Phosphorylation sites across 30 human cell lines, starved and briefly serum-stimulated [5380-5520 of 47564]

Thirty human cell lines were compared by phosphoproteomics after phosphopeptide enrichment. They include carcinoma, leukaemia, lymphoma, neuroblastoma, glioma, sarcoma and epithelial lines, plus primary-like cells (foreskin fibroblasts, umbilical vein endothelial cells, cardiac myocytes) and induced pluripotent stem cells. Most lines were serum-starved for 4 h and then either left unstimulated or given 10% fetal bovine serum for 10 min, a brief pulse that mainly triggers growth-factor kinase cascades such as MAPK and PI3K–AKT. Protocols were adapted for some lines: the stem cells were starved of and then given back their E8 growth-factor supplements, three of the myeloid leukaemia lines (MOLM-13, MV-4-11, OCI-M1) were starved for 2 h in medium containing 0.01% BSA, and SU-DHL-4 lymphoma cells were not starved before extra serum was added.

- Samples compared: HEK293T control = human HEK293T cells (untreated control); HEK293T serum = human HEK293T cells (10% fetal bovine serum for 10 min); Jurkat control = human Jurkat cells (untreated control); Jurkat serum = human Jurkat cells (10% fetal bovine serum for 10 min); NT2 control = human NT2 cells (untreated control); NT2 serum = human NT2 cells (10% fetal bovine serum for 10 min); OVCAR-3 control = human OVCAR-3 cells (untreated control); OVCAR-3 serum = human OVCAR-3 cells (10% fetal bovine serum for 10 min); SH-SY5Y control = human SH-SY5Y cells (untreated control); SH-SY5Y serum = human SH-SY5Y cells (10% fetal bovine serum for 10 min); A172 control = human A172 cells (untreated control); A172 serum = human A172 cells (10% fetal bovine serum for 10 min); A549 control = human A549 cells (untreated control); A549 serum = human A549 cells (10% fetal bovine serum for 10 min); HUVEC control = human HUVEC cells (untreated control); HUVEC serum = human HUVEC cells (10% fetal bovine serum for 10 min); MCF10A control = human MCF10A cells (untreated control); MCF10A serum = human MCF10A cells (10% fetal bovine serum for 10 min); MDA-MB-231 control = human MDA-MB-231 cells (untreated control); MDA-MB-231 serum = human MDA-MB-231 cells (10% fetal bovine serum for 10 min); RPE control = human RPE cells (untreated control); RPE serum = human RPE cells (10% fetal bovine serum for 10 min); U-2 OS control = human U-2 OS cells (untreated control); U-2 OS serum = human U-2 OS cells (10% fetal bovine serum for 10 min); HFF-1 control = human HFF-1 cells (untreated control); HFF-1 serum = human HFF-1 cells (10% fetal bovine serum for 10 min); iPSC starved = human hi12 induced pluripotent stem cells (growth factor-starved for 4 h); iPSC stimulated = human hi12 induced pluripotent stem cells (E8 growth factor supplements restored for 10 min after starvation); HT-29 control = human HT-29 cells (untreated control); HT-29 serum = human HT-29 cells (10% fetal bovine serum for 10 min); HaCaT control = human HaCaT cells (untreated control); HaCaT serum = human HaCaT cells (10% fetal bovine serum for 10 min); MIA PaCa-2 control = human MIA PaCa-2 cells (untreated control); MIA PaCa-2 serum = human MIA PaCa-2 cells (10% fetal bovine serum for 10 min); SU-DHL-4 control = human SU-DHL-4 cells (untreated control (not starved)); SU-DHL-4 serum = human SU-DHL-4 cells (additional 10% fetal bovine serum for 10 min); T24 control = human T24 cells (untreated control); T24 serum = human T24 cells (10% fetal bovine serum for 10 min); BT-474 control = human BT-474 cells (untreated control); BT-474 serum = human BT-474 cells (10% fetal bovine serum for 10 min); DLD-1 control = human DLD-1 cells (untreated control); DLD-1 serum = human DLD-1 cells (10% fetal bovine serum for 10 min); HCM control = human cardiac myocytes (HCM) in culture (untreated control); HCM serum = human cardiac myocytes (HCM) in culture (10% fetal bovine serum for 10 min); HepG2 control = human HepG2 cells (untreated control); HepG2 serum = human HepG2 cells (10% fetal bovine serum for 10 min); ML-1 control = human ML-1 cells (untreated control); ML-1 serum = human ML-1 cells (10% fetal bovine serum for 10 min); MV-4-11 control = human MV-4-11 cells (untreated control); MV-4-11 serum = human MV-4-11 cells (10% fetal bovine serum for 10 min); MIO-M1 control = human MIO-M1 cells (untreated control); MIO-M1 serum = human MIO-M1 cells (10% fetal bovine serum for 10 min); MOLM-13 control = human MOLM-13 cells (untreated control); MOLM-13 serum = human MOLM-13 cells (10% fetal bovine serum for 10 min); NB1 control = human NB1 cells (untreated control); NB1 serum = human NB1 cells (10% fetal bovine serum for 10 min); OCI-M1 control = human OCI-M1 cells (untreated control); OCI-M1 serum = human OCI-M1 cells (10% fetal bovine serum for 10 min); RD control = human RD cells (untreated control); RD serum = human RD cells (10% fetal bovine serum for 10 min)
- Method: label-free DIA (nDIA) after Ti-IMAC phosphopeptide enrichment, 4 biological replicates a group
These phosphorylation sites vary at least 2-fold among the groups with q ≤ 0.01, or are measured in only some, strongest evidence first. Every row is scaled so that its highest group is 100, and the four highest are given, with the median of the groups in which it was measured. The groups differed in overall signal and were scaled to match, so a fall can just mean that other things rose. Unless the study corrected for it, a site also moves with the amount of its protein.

gene	residue	protein id	protein	levels
LRRC41	S276	Q15345	Leucine-rich repeat-containing protein 41	ML-1 serum (100), HepG2 serum (58), HCM serum (53), MIA PaCa-2 serum (50), median of 60 (8)
TOMM70	S253	O94826	Mitochondrial import receptor subunit TOM70	MV-4-11 serum (100), NB1 control (80), NB1 serum (76), OCI-M1 serum (45), median of 44 (6)
KMT2A	S2938	Q03164	Histone-lysine N-methyltransferase 2A	HaCaT control (100), SH-SY5Y serum (97), T24 serum (89), HaCaT serum (89), median of 60 (40)
ARHGAP45	S25	Q92619	Rho GTPase-activating protein 45	Jurkat serum (100), Jurkat control (99), SU-DHL-4 control (92), SU-DHL-4 serum (91), median of 20 (7)
SIPA1L1	S1170	O43166	Signal-induced proliferation-associated 1-like protein 1	HFF-1 serum (100), HCM serum (73), HCM control (63), MCF10A serum (60), median of 54 (3)
PLCL2	S17	Q9UPR0	Inactive phospholipase C-like protein 2	Jurkat serum (100), Jurkat control (91), T24 control (88), MOLM-13 control (67), median of 34 (35)
ABCA1	S884	O95477	Phospholipid-transporting ATPase ABCA1	HCM control (100), HCM serum (74), SU-DHL-4 serum (58), SU-DHL-4 control (54), median of 20 (3)
NAPRT	S537	Q6XQN6	Nicotinate phosphoribosyltransferase	HT-29 serum (100), HT-29 control (95), DLD-1 control (19), MV-4-11 serum (18), median of 38 (7)
RFC1	T161	P35251	Replication factor C subunit 1	Jurkat control (100), Jurkat serum (95), SU-DHL-4 control (70), SU-DHL-4 serum (66), median of 58 (18)
ADAM19	T779	Q9H013	Disintegrin and metalloproteinase domain-containing protein 19	HCM control (100), RPE control (99), HCM serum (82), A172 serum (78), median of 40 (12)
MICALL2	S658	Q8IY33	MICAL-like protein 2	U-2 OS control (100), U-2 OS serum (99), HT-29 serum (82), HT-29 control (79), median of 52 (10)
SHROOM4	S1059	Q9ULL8	Protein Shroom4	HUVEC control (100), HUVEC serum (99), MIO-M1 serum (38), MIO-M1 control (23), median of 28 (8)
SYTL2	S511	Q9HCH5	Synaptotagmin-like protein 2	HaCaT control (100), HaCaT serum (89), HT-29 control (60), DLD-1 control (59), median of 38 (6)
ZNF358	S487	Q9NW07	Zinc finger protein 358	SH-SY5Y control (100), SH-SY5Y serum (81), NT2 control (78), T24 control (72), median of 50 (27)
TNKS1BP1	S260	Q9C0C2	182 kDa tankyrase-1-binding protein	HFF-1 control (100), HaCaT control (97), HaCaT serum (94), HT-29 serum (87), median of 56 (18)
RBBP8NL	S145	Q8NC74	RBBP8 N-terminal-like protein	HT-29 control (100), HT-29 serum (99), BT-474 control (99), BT-474 serum (95), median of 14 (34)
ACIN1	S490	Q9UKV3	Apoptotic chromatin condensation inducer in the nucleus	SU-DHL-4 control (100), SU-DHL-4 serum (99), Jurkat control (71), Jurkat serum (68), median of 60 (15)
RBM14	S649	Q96PK6	RNA-binding protein 14	MOLM-13 serum (100), iPSC starved (80), iPSC stimulated (75), MOLM-13 control (75), median of 48 (15)
DCLK2	S375	Q8N568	Serine/threonine-protein kinase DCLK2	A172 control (100), A172 serum (66), NB1 control (42), NB1 serum (39), median of 34 (3)
HIVEP1	S479	P15822	Zinc finger protein 40	HUVEC control (100), HUVEC serum (95), DLD-1 control (83), SU-DHL-4 control (82), median of 58 (36)
NFX1	S150	Q12986	Transcriptional repressor NF-X1	Jurkat control (100), OVCAR-3 control (93), OVCAR-3 serum (90), SU-DHL-4 serum (58), median of 58 (6)
EIF4EBP2	T46	Q13542	Eukaryotic translation initiation factor 4E-binding protein 2	MV-4-11 serum (100), MV-4-11 control (82), HT-29 control (68), HT-29 serum (65), median of 58 (27)
PRICKLE2	S607	Q7Z3G6	Prickle-like protein 2	HFF-1 serum (100), HFF-1 control (75), MIO-M1 serum (73), A172 serum (65), median of 26 (21)
SRRM1	S560 and/or S562	Q8IYB3	Serine/arginine repetitive matrix protein 1	HEK293T control (100), Jurkat control (90), SU-DHL-4 serum (75), MIA PaCa-2 control (73), median of 60 (6)
TJP2	T1054	Q9UDY2	Tight junction protein 2	HaCaT control (100), iPSC stimulated (96), OVCAR-3 serum (75), HUVEC serum (53), median of 40 (13)
MMTAG2	S164	Q9BU76	Multiple myeloma tumor-associated protein 2	SH-SY5Y control (100), SH-SY5Y serum (61), HEK293T control (51), T24 control (40), median of 28 (8)
EHBP1	S1019	Q8NDI1	EH domain-binding protein 1	HFF-1 serum (100), MCF10A serum (81), HFF-1 control (79), HCM serum (59), median of 42 (8)
PHLDB1	S539	Q86UU1	Pleckstrin homology-like domain family B member 1	HT-29 control (100), RPE control (74), ML-1 control (69), HT-29 serum (69), median of 30 (10)
WDHD1	S383	O75717	WD repeat and HMG-box DNA-binding protein 1	iPSC stimulated (100), A549 control (69), MDA-MB-231 serum (67), NT2 serum (66), median of 58 (12)
SSX2IP	S526	Q9Y2D8	Afadin- and alpha-actinin-binding protein	OCI-M1 control (100), OCI-M1 serum (89), RD control (37), MIO-M1 control (35), median of 20 (16)
PDLIM1	S250	O00151	PDZ and LIM domain protein 1	HaCaT control (100), HaCaT serum (92), HFF-1 serum (13), OVCAR-3 serum (11), median of 42 (2)
OGA	S511	O60502	Protein O-GlcNAcase	A172 serum (100), A172 control (85), OCI-M1 serum (84), OCI-M1 control (77), median of 56 (20)
PSD4	S118	Q8NDX1	PH and SEC7 domain-containing protein 4	MV-4-11 serum (100), MV-4-11 control (89), MOLM-13 serum (69), Jurkat serum (68), median of 36 (14)
MAP7D1	T51	Q3KQU3	MAP7 domain-containing protein 1	HUVEC serum (100), MDA-MB-231 control (95), HUVEC control (91), MDA-MB-231 serum (89), median of 50 (7)
INCENP	S899	Q9NQS7	Inner centromere protein	Jurkat serum (100), OCI-M1 control (79), OCI-M1 serum (79), Jurkat control (68), median of 52 (35)
MLF1	S34	P58340	Myeloid leukemia factor 1	MIO-M1 serum (100), OVCAR-3 serum (53), iPSC stimulated (46), RPE serum (44), median of 52 (17)
PARP14	S33	Q460N5	Protein mono-ADP-ribosyltransferase PARP14	DLD-1 serum (100), OVCAR-3 control (100), T24 control (97), OCI-M1 control (91), median of 56 (15)
KATNIP	S790	O60303	Katanin-interacting protein	DLD-1 serum (100), MCF10A serum (97), T24 serum (92), ML-1 serum (91), median of 42 (7)
ACIN1	S990	Q9UKV3	Apoptotic chromatin condensation inducer in the nucleus	HCM serum (100), HCM control (86), RPE serum (79), HFF-1 serum (72), median of 58 (15)
EI24	S326	O14681	Etoposide-induced protein 2.4 homolog	NT2 control (100), SH-SY5Y control (81), SH-SY5Y serum (77), NT2 serum (75), median of 60 (29)
EI24	S330	O14681	Etoposide-induced protein 2.4 homolog	NT2 control (100), SH-SY5Y control (81), SH-SY5Y serum (77), NT2 serum (75), median of 60 (29)
MAP7D3	S524	Q8IWC1	MAP7 domain-containing protein 3	MV-4-11 serum (100), HFF-1 serum (96), NB1 serum (74), MV-4-11 control (68), median of 46 (21)
GTF2I	S412	P78347	General transcription factor II-I	SU-DHL-4 serum (100), SU-DHL-4 control (67), MOLM-13 serum (32), MOLM-13 control (29), median of 54 (8)
CTTNBP2NL	S557	Q9P2B4	CTTNBP2 N-terminal-like protein	HUVEC serum (100), HUVEC control (97), HFF-1 serum (73), HCM control (66), median of 50 (25)
ERF	S489	P50548	ETS domain-containing transcription factor ERF	MIA PaCa-2 serum (100), MIA PaCa-2 control (70), T24 serum (56), U-2 OS serum (44), median of 28 (7)
RHPN2	T645	Q8IUC4	Rhophilin-2	A549 serum (100), DLD-1 control (98), A549 control (84), DLD-1 serum (80), median of 38 (8)
MYO5A	S600	Q9Y4I1	Unconventional myosin-Va	HUVEC control (100), HUVEC serum (98), HFF-1 control (73), HCM serum (57), median of 58 (10)
ZMIZ2	S395	Q8NF64	Zinc finger MIZ domain-containing protein 2	SH-SY5Y control (100), MIO-M1 serum (75), MIO-M1 control (71), DLD-1 serum (43), median of 30 (4)
CTTN	S113	Q14247	Src substrate cortactin	HCM control (100), HT-29 serum (68), HT-29 control (68), HCM serum (53), median of 42 (7)
AHNAK	S1782	Q09666	Neuroblast differentiation-associated protein AHNAK	HCM serum (100), MIO-M1 serum (100), HFF-1 serum (86), HCM control (86), median of 52 (16)
ZC3H11A	S759	O75152	Zinc finger CCCH domain-containing protein 11A	DLD-1 serum (100), U-2 OS serum (74), OVCAR-3 serum (62), MV-4-11 control (46), median of 30 (12)
CCDC82	T227	Q8N4S0	Coiled-coil domain-containing protein 82	MDA-MB-231 control (100), iPSC starved (97), MDA-MB-231 serum (90), MOLM-13 control (84), median of 40 (40)
TNRC18	S333	O15417	Trinucleotide repeat-containing gene 18 protein	MIO-M1 control (100), HepG2 serum (84), BT-474 control (73), DLD-1 control (68), median of 50 (7)
PLA2G4A	S727	P47712	Cytosolic phospholipase A2	HCM serum (100), HCM control (95), MCF10A serum (64), MCF10A control (47), median of 38 (7)
TICRR	S1850	Q7Z2Z1	Treslin	iPSC starved (100), HT-29 control (89), NT2 control (84), NT2 serum (81), median of 56 (17)
AFF4	S1062	Q9UHB7	AF4/FMR2 family member 4	MCF10A control (100), HT-29 serum (91), T24 control (85), HT-29 control (83), median of 58 (41)
AFDN	S1275	P55196	Afadin	HT-29 serum (100), HT-29 control (100), HaCaT control (90), SH-SY5Y control (62), median of 50 (7)
AHNAK	S5739	Q09666	Neuroblast differentiation-associated protein AHNAK	HFF-1 control (100), HaCaT control (34), HFF-1 serum (27), HCM control (25), median of 58 (4)
NFATC2IP	S300	Q8NCF5	NFATC2-interacting protein	MIA PaCa-2 serum (100), DLD-1 control (98), MIA PaCa-2 control (92), DLD-1 serum (88), median of 58 (25)
CEP170B	S829	Q9Y4F5	Centrosomal protein of 170 kDa protein B	HaCaT serum (100), HaCaT control (99), HFF-1 serum (97), HCM serum (93), median of 42 (48)
SSH3	S13	Q8TE77	Protein phosphatase Slingshot homolog 3	BT-474 control (100), BT-474 serum (98), HT-29 control (55), HaCaT control (44), median of 40 (8)
CEP170	S958	Q5SW79	Centrosomal protein of 170 kDa	HCM control (100), NB1 serum (89), MDA-MB-231 serum (85), MIO-M1 serum (81), median of 58 (20)
KDM5C	S301	P41229	Lysine-specific demethylase 5C	HT-29 serum (100), HT-29 control (98), OVCAR-3 control (82), OVCAR-3 serum (80), median of 56 (6)
RTN1	T300	Q16799	Reticulon-1	NB1 control (100), NB1 serum (99), RD serum (99), RD control (98), median of 18 (42)
SHROOM3	S213	Q8TF72	Protein Shroom3	DLD-1 control (100), ML-1 control (47), DLD-1 serum (43), ML-1 serum (38), median of 46 (4)
FOXO1	S287	Q12778	Forkhead box protein O1	SU-DHL-4 control (100), HUVEC control (93), SU-DHL-4 serum (92), HUVEC serum (89), median of 56 (9)
CEP170	S1251	Q5SW79	Centrosomal protein of 170 kDa	NB1 serum (100), SH-SY5Y serum (95), NB1 control (72), OCI-M1 serum (66), median of 46 (8)
ARK2N	S34	Q96B23	Protein ARK2N	MIA PaCa-2 control (100), MIA PaCa-2 serum (95), OVCAR-3 serum (49), HaCaT control (44), median of 50 (14)
GRIP1	T972	Q9Y3R0	Glutamate receptor-interacting protein 1	HaCaT serum (100), MCF10A serum (98), ML-1 serum (92), MCF10A control (84), median of 32 (48)
PKN2	S302	Q16513	Serine/threonine-protein kinase N2	HUVEC serum (100), RPE control (52), HFF-1 control (49), HUVEC control (46), median of 60 (14)
AHNAK	S5125	Q09666	Neuroblast differentiation-associated protein AHNAK	RPE serum (100), U-2 OS serum (84), HaCaT serum (65), A172 serum (63), median of 50 (11)
RRP7A	S19	Q9Y3A4	Ribosomal RNA-processing protein 7 homolog A	MOLM-13 serum (100), SU-DHL-4 control (78), MOLM-13 control (69), OCI-M1 control (66), median of 50 (11)
CXXC5	T53	Q7LFL8	CXXC-type zinc finger protein 5	RPE control (100), HCM control (89), RPE serum (60), HCM serum (59), median of 46 (12)
BLVRB	S82	P30043	Flavin reductase (NADPH)	OCI-M1 serum (100), OCI-M1 control (91), ML-1 control (41), ML-1 serum (37), median of 34 (1)
MAP1B	T1864	P46821	Microtubule-associated protein 1B	NB1 serum (100), NB1 control (91), HUVEC serum (71), A172 serum (62), median of 34 (9)
SYNE1	T8360	Q8NF91	Nesprin-1	HFF-1 control (100), HFF-1 serum (88), HUVEC control (80), HUVEC serum (75), median of 54 (14)
PNKP	T122	Q96T60	Bifunctional polynucleotide phosphatase/kinase	U-2 OS serum (100), SH-SY5Y serum (57), OCI-M1 serum (54), OCI-M1 control (51), median of 60 (16)
KIT	S943	P10721	Mast/stem cell growth factor receptor Kit	OCI-M1 serum (100), OCI-M1 control (81), HUVEC control (21), DLD-1 control (17), median of 20 (5)
GAB1	S355	Q13480	GRB2-associated-binding protein 1	HCM control (100), HCM serum (82), MCF10A control (76), HT-29 control (75), median of 54 (27)
SIPA1L3	S1144	O60292	Signal-induced proliferation-associated 1-like protein 3	BT-474 serum (100), BT-474 control (84), HT-29 serum (78), HT-29 control (70), median of 28 (29)
CDV3	S107	Q9UKY7	Protein CDV3 homolog	SU-DHL-4 serum (100), HUVEC serum (84), OVCAR-3 serum (75), U-2 OS control (74), median of 58 (24)
HMBOX1	T253	Q6NT76	Homeobox-containing protein 1	NB1 serum (100), SH-SY5Y serum (89), NB1 control (87), SH-SY5Y control (72), median of 54 (10)
ERBIN	S1310	Q96RT1	Erbin	DLD-1 control (100), HFF-1 control (74), DLD-1 serum (66), HT-29 control (66), median of 52 (20)
ARL6IP4	S182	Q66PJ3	ADP-ribosylation factor-like protein 6-interacting protein 4	HepG2 control (100), SH-SY5Y serum (91), A549 control (87), HepG2 serum (84), median of 58 (26)
SH3BP1	S17	Q9Y3L3	SH3 domain-binding protein 1	HCM control (100), HT-29 control (96), HaCaT control (65), HCM serum (63), median of 50 (10)
SENP1	S57	Q9P0U3	Sentrin-specific protease 1	MV-4-11 control (100), MV-4-11 serum (80), HaCaT serum (28), Jurkat serum (22), median of 50 (9)
AFF3	S881	P51826	AF4/FMR2 family member 3	MOLM-13 serum (100), MV-4-11 serum (94), MOLM-13 control (94), MV-4-11 control (90), median of 32 (14)
FERMT1	S179	Q9BQL6	Fermitin family homolog 1	MCF10A serum (100), MCF10A control (69), HaCaT serum (41), MIA PaCa-2 control (12), median of 34 (3)
PXN	S340	P49023	Paxillin	HUVEC control (100), HFF-1 control (73), HUVEC serum (67), HFF-1 serum (56), median of 52 (15)
RFTN1	S199	Q14699	Raftlin	SU-DHL-4 control (100), SU-DHL-4 serum (91), NB1 control (20), NB1 serum (20), median of 50 (3)
UBR5	S612	O95071	E3 ubiquitin-protein ligase UBR5	MOLM-13 serum (100), MOLM-13 control (92), OCI-M1 serum (71), A549 control (62), median of 60 (25)
USP47	S868	Q96K76	Ubiquitin carboxyl-terminal hydrolase 47	HCM control (100), HCM serum (60), HaCaT serum (38), BT-474 control (35), median of 34 (5)
NES	S325	P48681	Nestin	iPSC starved (100), iPSC stimulated (95), RD serum (94), RD control (94), median of 30 (33)
SARG	T456	Q9BW04	Specifically androgen-regulated gene protein	MCF10A control (100), MCF10A serum (68), HT-29 serum (58), HT-29 control (53), median of 22 (7)
MAPK14	Y182	Q16539	Mitogen-activated protein kinase 14	MOLM-13 control (100), MOLM-13 serum (85), Jurkat control (83), Jurkat serum (80), median of 60 (14)
NIBAN1	S646	Q9BZQ8	Protein Niban 1	MIO-M1 serum (100), HCM serum (94), MIO-M1 control (83), HCM control (70), median of 46 (9)
PRICKLE3	S437	O43900	Prickle planar cell polarity protein 3	ML-1 serum (100), ML-1 control (71), MCF10A serum (58), HaCaT serum (54), median of 56 (28)
RPRD2	S479	Q5VT52	Regulation of nuclear pre-mRNA domain-containing protein 2	HEK293T control (100), NT2 control (78), HEK293T serum (71), SU-DHL-4 control (71), median of 48 (15)
MYO10	S1883	Q9HD67	Unconventional myosin-X	HCM control (100), RPE serum (95), OVCAR-3 control (78), OVCAR-3 serum (56), median of 44 (11)
CEP95	S451	Q96GE4	Centrosomal protein of 95 kDa	OVCAR-3 control (100), OVCAR-3 serum (91), HEK293T control (67), SH-SY5Y control (50), median of 50 (13)
SMG5	T441	Q9UPR3	Nonsense-mediated mRNA decay factor SMG5	OVCAR-3 serum (100), OCI-M1 serum (80), U-2 OS serum (64), BT-474 serum (60), median of 42 (16)
WEE1	S642	P30291	Wee1-like protein kinase	NT2 control (100), NT2 serum (93), iPSC stimulated (56), iPSC starved (55), median of 54 (26)
VTI1B	S138	Q9UEU0	Vesicle transport through interaction with t-SNAREs homolog 1B	HCM control (100), HCM serum (65), U-2 OS serum (41), HFF-1 control (39), median of 38 (7)
SYTL2	S344	Q9HCH5	Synaptotagmin-like protein 2	DLD-1 serum (100), HFF-1 serum (83), DLD-1 control (68), BT-474 serum (64), median of 36 (11)
ARHGEF18	S155	Q6ZSZ5	Rho guanine nucleotide exchange factor 18	SU-DHL-4 control (100), SU-DHL-4 serum (95), MOLM-13 serum (66), MOLM-13 control (64), median of 12 (10)
CLSPN	S950	Q9HAW4	Claspin	NT2 serum (100), MV-4-11 serum (84), MV-4-11 control (84), SH-SY5Y serum (64), median of 50 (33)
SNAPC4	S626	Q5SXM2	snRNA-activating protein complex subunit 4	NT2 control (100), iPSC starved (80), NT2 serum (79), iPSC stimulated (79), median of 50 (16)
FKBP4	S78	Q02790	Peptidyl-prolyl cis-trans isomerase FKBP4	MCF10A control (100), MCF10A serum (84), SU-DHL-4 control (27), SU-DHL-4 serum (20), median of 34 (3)
ZNF623	S71	O75123	Zinc finger protein 623	SH-SY5Y control (100), iPSC stimulated (88), SH-SY5Y serum (88), iPSC starved (84), median of 30 (26)
CAMSAP3	S193	Q9P1Y5	Calmodulin-regulated spectrin-associated protein 3	BT-474 serum (100), BT-474 control (79), HepG2 serum (72), HepG2 control (62), median of 36 (14)
PRRC2A	T825	P48634	Protein PRRC2A	NB1 control (100), SH-SY5Y control (100), RD serum (99), RD control (92), median of 52 (44)
ETS1	T232	P14921	Protein C-ets-1	Jurkat control (100), Jurkat serum (93), MDA-MB-231 serum (22), SU-DHL-4 serum (17), median of 22 (3)
ARHGEF17	S961	Q96PE2	Rho guanine nucleotide exchange factor 17	HCM serum (100), HCM control (88), HFF-1 serum (73), HFF-1 control (66), median of 44 (13)
MAST4	S1370	O15021	Microtubule-associated serine/threonine-protein kinase 4	MCF10A control (100), MCF10A serum (65), RPE serum (38), HaCaT serum (36), median of 52 (3)
ATF7	T101	P17544	Cyclic AMP-dependent transcription factor ATF-7	SU-DHL-4 control (100), HCM serum (72), SU-DHL-4 serum (71), MIO-M1 serum (67), median of 60 (31)
RIN1	S210	Q13671	Ras and Rab interactor 1	HCM serum (100), MIO-M1 serum (83), RPE serum (70), MCF10A serum (58), median of 30 (25)
SGO2	S1222	Q562F6	Shugoshin 2	RD serum (100), RD control (97), U-2 OS control (45), MDA-MB-231 serum (42), median of 42 (20)
RPL34	S12	P49207	Large ribosomal subunit protein eL34	SU-DHL-4 control (100), MOLM-13 serum (77), MOLM-13 control (68), SU-DHL-4 serum (66), median of 56 (4)
MAST3	S1215	O60307	Microtubule-associated serine/threonine-protein kinase 3	SU-DHL-4 control (100), MV-4-11 serum (87), MV-4-11 control (87), SU-DHL-4 serum (77), median of 60 (10)
ATAD2	S170	Q6PL18	ATPase family AAA domain-containing protein 2	BT-474 control (100), BT-474 serum (79), U-2 OS control (75), DLD-1 control (43), median of 50 (18)
TCOF1	T533	Q13428	Treacle protein	HaCaT serum (100), HaCaT control (86), MIA PaCa-2 serum (71), MIA PaCa-2 control (69), median of 60 (20)
KAZN	S259	Q674X7	Kazrin	ML-1 control (100), HepG2 serum (96), ML-1 serum (84), HepG2 control (61), median of 42 (10)
PTPN13	T1464	Q12923	Tyrosine-protein phosphatase non-receptor type 13	ML-1 serum (100), HFF-1 serum (61), HCM serum (48), RPE serum (34), median of 30 (6)
PJA2	S323	O43164	E3 ubiquitin-protein ligase Praja-2	HCM serum (100), MIO-M1 serum (92), HFF-1 serum (65), HEK293T control (62), median of 58 (10)
SORBS3	S395	O60504	Vinexin	T24 control (100), HCM serum (98), T24 serum (96), A172 serum (92), median of 60 (34)
ITPRID2	S466	P28290	Protein ITPRID2	HUVEC serum (100), A172 serum (95), HUVEC control (88), A172 control (77), median of 54 (13)
MOB3A	S38	Q96BX8	MOB kinase activator 3A	MV-4-11 serum (100), MV-4-11 control (85), SU-DHL-4 control (68), HFF-1 serum (56), median of 32 (2)
CLCN2	S641	P51788	Chloride channel protein 2	HepG2 control (100), HepG2 serum (88), BT-474 control (69), BT-474 serum (61), median of 40 (16)
ARHGEF28	S758	Q8N1W1	Rho guanine nucleotide exchange factor 28	HUVEC serum (100), HUVEC control (84), HFF-1 serum (64), RPE serum (55), median of 44 (14)
LRRC47	S315	Q8N1G4	Leucine-rich repeat-containing protein 47	BT-474 control (100), BT-474 serum (96), OCI-M1 control (60), OCI-M1 serum (58), median of 60 (22)
AHNAK	S1196	Q09666	Neuroblast differentiation-associated protein AHNAK	MIO-M1 serum (100), HFF-1 serum (94), HFF-1 control (85), HCM serum (77), median of 54 (16)
ZNF608	S627	Q9ULD9	Zinc finger protein 608	SU-DHL-4 control (100), SU-DHL-4 serum (89), U-2 OS serum (64), U-2 OS control (64), median of 50 (17)
PHF20L1	T420	A8MW92	PHD finger protein 20-like protein 1	HCM serum (100), BT-474 serum (62), HaCaT serum (42), MIO-M1 serum (35), median of 38 (4)
ELK3	S270	P41970	ETS domain-containing protein Elk-3	HUVEC serum (100), RPE serum (48), U-2 OS serum (43), MCF10A serum (39), median of 42 (6)
YAP1	S340	P46937	Transcriptional coactivator YAP1	HaCaT control (100), HaCaT serum (80), HT-29 serum (66), T24 control (63), median of 46 (18)
NOL8	S432	Q76FK4	Nucleolar protein 8	HEK293T control (100), RD control (93), RD serum (89), OCI-M1 serum (89), median of 50 (15)
PAK4	S41	O96013	Serine/threonine-protein kinase PAK 4	HCM control (100), BT-474 control (63), HT-29 control (62), HCM serum (48), median of 42 (6)
TSC22D2	S205	O75157	TSC22 domain family protein 2	MIO-M1 serum (100), MIO-M1 control (68), ML-1 serum (38), HFF-1 control (24), median of 54 (6)
BAG4	S245	O95429	BAG family molecular chaperone regulator 4	MOLM-13 serum (100), iPSC starved (81), MOLM-13 control (77), iPSC stimulated (72), median of 46 (30)
PARD3	S1261	Q8TEW0	Partitioning defective 3 homolog	U-2 OS control (100), HaCaT control (78), HaCaT serum (51), SH-SY5Y serum (43), median of 46 (8)
CEP350	S163	Q5VT06	Centrosome-associated protein 350	MV-4-11 control (100), MV-4-11 serum (78), MCF10A serum (51), MOLM-13 control (44), median of 34 (15)